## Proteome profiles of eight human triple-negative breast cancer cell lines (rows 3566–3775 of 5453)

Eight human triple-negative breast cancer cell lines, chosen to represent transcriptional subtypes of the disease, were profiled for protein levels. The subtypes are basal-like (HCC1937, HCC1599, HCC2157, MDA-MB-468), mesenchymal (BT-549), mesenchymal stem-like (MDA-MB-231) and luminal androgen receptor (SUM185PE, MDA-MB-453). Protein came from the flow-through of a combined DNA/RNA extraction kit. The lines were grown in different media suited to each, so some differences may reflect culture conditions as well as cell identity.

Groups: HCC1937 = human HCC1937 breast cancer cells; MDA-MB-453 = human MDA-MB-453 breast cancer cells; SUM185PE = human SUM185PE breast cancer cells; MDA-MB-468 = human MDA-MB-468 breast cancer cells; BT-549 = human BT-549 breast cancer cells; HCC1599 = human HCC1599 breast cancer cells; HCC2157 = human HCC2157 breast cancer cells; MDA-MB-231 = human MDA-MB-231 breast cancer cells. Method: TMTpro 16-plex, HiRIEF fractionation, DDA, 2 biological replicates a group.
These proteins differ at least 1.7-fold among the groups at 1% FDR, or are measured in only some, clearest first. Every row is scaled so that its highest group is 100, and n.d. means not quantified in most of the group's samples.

symbol	name	HCC1937	MDA-MB-453	SUM185PE	MDA-MB-468	BT-549	HCC1599	HCC2157	MDA-MB-231
CTDSPL	CTD small phosphatase-like protein	62	60	100	82	64	50	45	76
RFX5	regulatory factor X5	61	83	47	40	65	100	85	43
ZFP41	Zinc finger protein 41 homolog	100	61	50	42	41	89	47	53
ZKSCAN4	Zinc finger protein with KRAB and SCAN domains 4	81	100	79	80	70	95	49	69
ANO6	Anoctamin-6	62	33	100	72	80	60	48	91
ELMO2	engulfment and cell motility 2	51	56	98	46	86	52	53	100
SUCLG1	Succinate--CoA ligase [ADP/GDP-forming] subunit alpha, mitochondrial	82	100	82	55	50	66	74	63
MPST	3-mercaptopyruvate sulfurtransferase	57	66	100	54	57	49	87	46
APC	Adenomatous polyposis coli protein	68	80	53	78	100	53	65	57
TRIM27	Zinc finger protein RFP	66	77	46	80	72	79	100	73
KIF5B	Kinesin-1 heavy chain	97	69	100	67	66	69	37	86
ERICH1	Glutamate-rich protein 1	58	42	49	72	100	53	46	46
GLI2	GLI family zinc finger 2	74	45	44	46	50	100	50	94
BNIP3L	BCL2/adenovirus E1B 19 kDa protein-interacting protein 3-like	53	60	51	47	100	49	47	50
MFSD6	Major facilitator superfamily domain-containing protein 6	73	69	80	100	38	78	83	78
TK2	thymidine kinase 2	100	71	61	51	60	53	90	95
SLC22A5	solute carrier family 22 member 5	52	92	60	78	55	46	100	66
CDKN2D	Cyclin-dependent kinase 4 inhibitor D	67	41	39	100	55	66	53	53
ZBTB44	zinc finger and BTB domain containing 44	94	69	50	52	33	100	60	54
GANAB	Neutral alpha-glucosidase AB	46	36	100	36	69	70	87	40
ANP32B	Acidic leucine-rich nuclear phosphoprotein 32 family member B	100	42	82	60	70	35	49	56
MESD	LRP chaperone MESD	91	44	100	57	65	61	37	64
CARD8	Caspase recruitment domain-containing protein 8	61	100	39	52	59	59	56	59
ZNF503	Zinc finger protein 503	38	81	48	42	100	49	56	38
SMC2	Structural maintenance of chromosomes protein 2	100	59	64	64	54	83	29	76
SON	Protein SON	52	64	54	57	65	73	100	51
MBNL2	muscleblind like splicing regulator 2	95	54	100	80	46	72	59	47
ECD	Protein ecdysoneless homolog	50	49	51	68	100	57	92	72
RNH1	Ribonuclease inhibitor	53	86	100	57	58	63	72	91
HNRNPU	Heterogeneous nuclear ribonucleoprotein U	33	59	65	81	68	100	65	40
AHDC1	Transcription factor Gibbin	58	71	99	56	67	100	56	53
PRIM1	DNA primase small subunit	67	95	48	100	100	76	98	81
AMD1	adenosylmethionine decarboxylase 1	60	63	48	80	100	88	82	85
PIP4P1	Type 1 phosphatidylinositol 4,5-bisphosphate 4-phosphatase	84	64	100	79	75	51	53	69
SLC30A1	Proton-coupled zinc antiporter SLC30A1	69	36	90	65	66	61	100	84
RABEPK	Rab9 effector protein with kelch motifs	72	76	76	51	100	61	82	89
ZDHHC3	Palmitoyltransferase ZDHHC3	43	45	100	46	45	43	35	48
SWI5	SWI5 homologous recombination repair protein	100	49	46	58	64	48	39	60
PRADC1	Protease-associated domain-containing protein 1	42	100	49	40	42	50	61	38
RBM3	RNA-binding protein 3	57	100	69	48	90	41	86	90
MUS81	MUS81 structure-specific endonuclease subunit	82	97	51	59	75	100	75	86
ATG4B	Cysteine protease ATG4B	62	82	67	100	88	49	59	59
EZR	Ezrin	100	85	73	90	66	78	41	95
RUNX1	Runt-related transcription factor 1	51	77	52	81	100	84	57	95
PIAS4	E3 SUMO-protein ligase PIAS4	47	100	61	60	58	62	83	54
H2AC21	Histone H2A type 2-B	37	100	76	43	43	87	56	39
CEP95	Centrosomal protein of 95 kDa	62	100	75	50	56	91	60	58
WWOX	WW domain-containing oxidoreductase	97	53	42	100	44	66	75	46
RPS6KB2	Ribosomal protein S6 kinase beta-2	81	79	50	100	65	66	83	72
RCN1	Reticulocalbin-1	82	40	64	100	62	45	41	81
LRATD1	Protein LRATD1	51	69	100	75	74	70	43	70
FGFR2	fibroblast growth factor receptor 2	66	55	50	60	100	62	66	54
SOCS6	Suppressor of cytokine signaling 6	59	70	100	63	57	49	51	54
ADAM8	Disintegrin and metalloproteinase domain-containing protein 8	49	52	73	51	49	48	47	100
MIA2	Melanoma inhibitory activity protein 2	88	85	100	57	54	47	40	55
GLI4	Zinc finger protein GLI4	72	56	51	49	61	100	78	56
GALNT1	Polypeptide N-acetylgalactosaminyltransferase 1	58	61	48	65	100	46	89	99
PYGO1	Pygopus homolog 1	55	58	77	43	100	64	61	96
PLEKHB2	Pleckstrin homology domain-containing family B member 2	73	48	46	49	100	50	51	58
DSCC1	Sister chromatid cohesion protein DCC1	98	75	50	62	82	100	89	68
TATDN1	Deoxyribonuclease TATDN1	80	45	46	45	62	100	57	41
TBC1D4	TBC1 domain family member 4	44	55	62	51	100	85	67	76
TRPM4	Transient receptor potential cation channel subfamily M member 4	45	100	78	57	39	34	50	38
SHROOM3	shroom family member 3	97	52	60	100	53	66	68	82
VAPA	Vesicle-associated membrane protein-associated protein A	97	48	55	100	60	61	39	59
SCRN2	Secernin-2	100	59	62	96	58	47	68	94
ZNF768	Zinc finger protein 768	100	81	79	56	48	84	43	44
EEF1AKMT2	EEF1A lysine methyltransferase 2	100	61	60	44	57	82	51	53
P4HB	Protein disulfide-isomerase	69	83	97	56	59	53	100	76
CSGALNACT2	Chondroitin sulfate N-acetylgalactosaminyltransferase 2	43	49	61	48	100	42	56	95
EIF3A	Eukaryotic translation initiation factor 3 subunit A	92	84	99	72	46	73	35	100
SCARB2	scavenger receptor class B member 2	63	75	87	58	100	47	67	56
INTS3	Integrator complex subunit 3	44	90	55	60	58	100	93	52
ZBTB18	Zinc finger and BTB domain-containing protein 18	64	46	68	71	77	95	100	80
VAMP2	vesicle associated membrane protein 2	100	32	54	61	68	65	50	85
SFT2D2	SFT2 domain containing 2	38	35	39	61	56	100	65	42
ECSIT	Evolutionarily conserved signaling intermediate in Toll pathway, mitochondrial	91	74	44	75	60	69	100	59
CS	citrate synthase	58	83	100	53	79	70	97	59
RIGI	Antiviral innate immune response receptor RIG-I	90	70	40	41	69	78	100	91
VSIR	V-type immunoglobulin domain-containing suppressor of T-cell activation	100	46	50	80	56	51	85	55
TPT1	Translationally-controlled tumor protein	100	84	61	68	66	52	39	63
PPIP5K2	Inositol hexakisphosphate and diphosphoinositol-pentakisphosphate kinase 2	43	69	67	48	100	54	71	63
AP3M1	AP-3 complex subunit mu-1	40	74	91	63	74	61	100	87
GLT8D1	Glycosyltransferase 8 domain-containing protein 1	63	69	67	55	100	51	66	71
SPAST	Spastin	70	67	92	100	61	89	60	54
VWA8	von Willebrand factor A domain-containing protein 8	47	100	49	51	39	60	59	43
MRPS5	Small ribosomal subunit protein uS5m	48	60	55	61	56	73	100	63
SHOC2	SHOC2 leucine rich repeat scaffold protein	50	81	100	54	56	55	53	65
MLLT10	Protein AF-10	68	58	72	56	78	87	100	53
KCTD15	BTB/POZ domain-containing protein KCTD15	63	80	74	62	54	100	63	40
PRPF3	U4/U6 small nuclear ribonucleoprotein Prp3	51	59	56	59	63	100	82	61
SRPK2	SRSF protein kinase 2	57	45	63	66	70	100	84	60
TMED9	Transmembrane emp24 domain-containing protein 9	81	70	100	56	64	46	83	63
GNPTAB	N-acetylglucosamine-1-phosphotransferase subunits alpha/beta	64	96	100	85	42	71	75	72
SGO2	Shugoshin 2	73	65	46	79	100	84	75	97
LGR4	Leucine-rich repeat-containing G-protein coupled receptor 4	62	53	82	93	100	98	53	90
STAT2	signal transducer and activator of transcription 2	63	100	47	58	52	58	70	100
CCDC93	coiled-coil domain containing 93	75	100	53	80	70	71	57	95
PSD3	pleckstrin and Sec7 domain containing 3	64	47	89	46	58	46	83	100
SUMF2	Inactive C-alpha-formylglycine-generating enzyme 2	53	45	56	100	57	40	45	64
UBXN7	UBX domain-containing protein 7	100	75	57	45	44	64	46	46
POLK	DNA polymerase kappa	37	91	73	65	70	56	64	100
ATRIP	ATR interacting protein	60	68	48	66	69	100	67	69
JRKL	Jerky protein homolog-like	84	57	51	73	71	70	99	100
CTDP1	RNA polymerase II subunit A C-terminal domain phosphatase	47	80	73	69	80	100	79	62
GNA12	Guanine nucleotide-binding protein subunit alpha-12	72	100	50	62	95	62	58	81
CTPS2	CTP synthase 2	64	71	100	69	44	54	80	61
SHROOM1	Protein Shroom1	100	66	78	81	64	48	41	90
KLF6	Krueppel-like factor 6	52	41	63	41	81	100	100	74
GMNN	geminin DNA replication inhibitor	67	51	37	100	74	73	47	63
CSRP1	Cysteine and glycine-rich protein 1	97	100	67	85	50	44	42	79
RNASEH2B	Ribonuclease H2 subunit B	58	84	51	75	60	92	54	100
UXS1	UDP-glucuronic acid decarboxylase 1	93	62	56	68	74	49	80	100
PSIP1	PC4 and SFRS1-interacting protein	84	38	36	53	100	74	62	39
POLE2	DNA polymerase epsilon subunit 2	46	100	43	48	56	54	49	59
EIF4A2	Eukaryotic initiation factor 4A-II	61	79	51	64	48	63	100	75
ABITRAM	Protein Abitram	69	63	59	93	51	83	100	47
SNAPC2	snRNA-activating protein complex subunit 2	53	56	68	57	64	100	78	37
CRTC1	CREB-regulated transcription coactivator 1	68	53	100	62	54	47	42	45
RRM2B	Ribonucleoside-diphosphate reductase subunit M2 B	52	80	51	41	87	49	100	61
PLEKHF1	Pleckstrin homology domain-containing family F member 1	68	90	50	100	88	87	56	64
HYOU1	Hypoxia up-regulated protein 1	65	85	100	75	79	51	83	89
BICDL1	BICD family-like cargo adapter 1	100	48	99	66	42	41	39	43
HMOX2	heme oxygenase 2	93	63	56	39	82	76	100	78
PHKG2	Phosphorylase b kinase gamma catalytic chain, liver/testis isoform	88	100	76	89	52	70	79	61
ASDURF	ASNSD1 upstream open reading frame protein	50	40	42	57	42	100	36	46
HSPH1	Heat shock protein 105 kDa	79	66	58	53	100	48	73	46
MORC2	ATPase MORC2	49	72	66	72	54	100	94	51
SYNGR2	Synaptogyrin-2	56	64	80	59	34	59	100	57
MAPK11	Mitogen-activated protein kinase 11	68	50	52	100	56	47	60	47
GOSR1	Golgi SNAP receptor complex member 1	79	100	64	61	49	85	62	60
DNM3	dynamin 3	46	61	43	76	59	72	94	100
E2F8	Transcription factor E2F8	38	82	52	71	59	100	54	73
TBC1D13	TBC1 domain family member 13	53	45	51	49	84	64	50	100
RXYLT1	Ribitol-5-phosphate xylosyltransferase 1	68	100	53	63	63	44	56	72
XPC	DNA repair protein complementing XP-C cells	69	92	100	52	62	61	40	53
PTPN14	Tyrosine-protein phosphatase non-receptor type 14	40	44	48	53	70	62	56	100
STRIP2	Striatin-interacting protein 2	100	60	78	82	67	39	62	88
ZNF142	zinc finger protein 142	49	77	61	66	49	100	63	51
EXOG	Nuclease EXOG, mitochondrial	54	49	77	57	100	81	62	82
USP37	Ubiquitin carboxyl-terminal hydrolase 37	47	100	43	59	58	86	60	47
ZC3H12A	Endoribonuclease ZC3H12A	76	79	70	100	54	62	70	50
PPAN	Suppressor of SWI4 1 homolog	49	52	44	93	55	65	100	63
NFKBIB	NFKB inhibitor beta	77	42	52	100	57	89	57	55
PBXIP1	Pre-B-cell leukemia transcription factor-interacting protein 1	62	60	78	40	91	75	100	61
EPB41	Protein 4.1	52	79	79	76	46	100	93	70
PNMA1	Paraneoplastic antigen Ma1	74	48	55	46	100	55	55	85
MMAB	Corrinoid adenosyltransferase MMAB	73	50	100	56	56	46	67	39
ETV3	ETS translocation variant 3	66	86	72	62	44	100	58	45
ABCF2	ATP-binding cassette sub-family F member 2	56	68	48	77	98	58	93	100
NSUN4	5-cytosine rRNA methyltransferase NSUN4	57	84	66	65	56	64	100	52
DDX23	Probable ATP-dependent RNA helicase DDX23	92	100	80	55	42	55	66	44
IMPA1	Inositol monophosphatase 1	66	65	58	49	94	76	62	100
ZBTB17	Zinc finger and BTB domain-containing protein 17	44	100	79	46	58	50	87	64
HSPA12A	heat shock protein family A (Hsp70) member 12A	71	78	100	73	42	70	73	98
TRAPPC5	Trafficking protein particle complex subunit 5	50	58	60	72	71	63	100	68
SOWAHC	Ankyrin repeat domain-containing protein SOWAHC	70	53	100	78	54	88	52	62
ZNF765	Zinc finger protein 765	100	68	55	66	64	46	59	50
MSRB2	Methionine-R-sulfoxide reductase B2, mitochondrial	83	39	100	37	37	37	48	45
PSME3IP1	PSME3-interacting protein	100	49	42	54	45	51	34	38
CARHSP1	Calcium-regulated heat-stable protein 1	100	79	91	87	60	51	35	56
MEIS2	Homeobox protein Meis2	100	84	60	86	55	37	42	40
KIDINS220	Kinase D-interacting substrate of 220 kDa	39	66	40	48	100	50	52	51
MCFD2	Multiple coagulation factor deficiency protein 2	62	48	100	54	48	47	34	70
GSTM4	Glutathione S-transferase Mu 4	93	50	46	72	47	48	56	100
OAS3	2'-5'-oligoadenylate synthetase 3	65	100	100	61	50	46	35	68
PRDX2	Peroxiredoxin-2	66	100	56	63	51	87	88	53
DTNB	dystrobrevin beta	53	98	100	94	47	74	97	49
PRRC2C	Protein PRRC2C	100	71	66	77	69	76	34	75
TK1	Thymidine kinase, cytosolic	100	98	48	76	68	82	83	85
SLMAP	Sarcolemmal membrane-associated protein	100	78	86	82	56	74	44	81
FHIT	Bis(5'-adenosyl)-triphosphatase	43	67	58	69	57	69	50	100
VEZT	vezatin, adherens junctions transmembrane protein	49	92	100	52	51	47	47	63
MKNK1	MAPK interacting serine/threonine kinase 1	67	52	55	100	66	51	53	68
RABGGTA	Geranylgeranyl transferase type-2 subunit alpha	50	58	100	49	43	42	57	65
PLEKHG3	Pleckstrin homology domain-containing family G member 3	71	84	100	55	36	79	78	56
GOLGA7	Golgin subfamily A member 7	75	41	50	51	100	47	38	43
GAS8	Dynein regulatory complex subunit 4	100	65	50	62	48	50	36	52
DPP3	Dipeptidyl peptidase 3	56	81	63	73	52	46	100	72
CEBPZOS	Protein CEBPZOS	42	58	44	100	36	53	45	60
MEST	mesoderm specific transcript	72	100	78	80	79	48	46	94
NDUFAF1	Complex I intermediate-associated protein 30, mitochondrial	87	82	45	77	60	65	100	56
KLF13	Kruppel like factor 13	83	49	61	65	58	100	81	59
PRKRA	Interferon-inducible double-stranded RNA-dependent protein kinase activator A	100	82	76	74	51	47	61	54
TLE1	Transducin-like enhancer protein 1	41	44	52	58	38	100	49	54
OTUD5	OTU domain-containing protein 5	60	53	55	100	49	47	50	49
QSOX2	Sulfhydryl oxidase 2	47	51	54	55	82	74	87	100
ALDH3A2	Aldehyde dehydrogenase family 3 member A2	85	72	51	100	55	65	66	60
MAPK7	Mitogen-activated protein kinase 7	61	55	60	59	100	51	54	55
GOT1	Aspartate aminotransferase, cytoplasmic	54	79	97	69	63	100	57	80
PPP2R1B	Serine/threonine-protein phosphatase 2A 65 kDa regulatory subunit A beta isoform	53	56	52	89	100	70	66	72
ANTKMT	Adenine nucleotide translocase lysine N-methyltransferase	80	100	70	90	56	49	51	53
GRK5	G protein-coupled receptor kinase 5	60	58	49	74	59	48	100	61
POLA1	DNA polymerase alpha catalytic subunit	51	79	45	100	97	63	95	76
PIK3R2	Phosphatidylinositol 3-kinase regulatory subunit beta	71	100	73	62	48	63	88	85
FOXO6	forkhead box O6	57	79	100	78	56	52	63	47
ACSS2	Acetyl-coenzyme A synthetase, cytoplasmic	61	53	68	100	36	46	42	66
CDCA5	Sororin	84	71	36	76	77	100	58	69
AFTPH	Aftiphilin	84	91	99	89	53	100	68	72
ZSCAN29	Zinc finger and SCAN domain-containing protein 29	53	100	55	50	46	77	55	52
ZNF496	zinc finger protein 496	52	100	50	70	67	91	64	56
PCNA	Proliferating cell nuclear antigen	100	83	48	85	73	53	70	65
POC1A	POC1 centriolar protein homolog A	64	73	37	53	90	56	100	95
STAT1	signal transducer and activator of transcription 1	100	85	53	89	69	58	54	74
KRI1	Protein KRI1 homolog	62	63	39	100	42	72	32	76
CALU	Calumenin	72	40	100	50	71	49	62	87
PDZD2	PDZ domain-containing protein 2	66	87	100	69	50	78	64	44
ALKBH6	Probable RNA/DNA demethylase ALKBH6	70	76	49	100	45	98	62	51
RECQL5	ATP-dependent DNA helicase Q5	60	61	47	71	44	82	100	60
STK32C	Serine/threonine-protein kinase 32C	67	75	44	50	63	56	100	93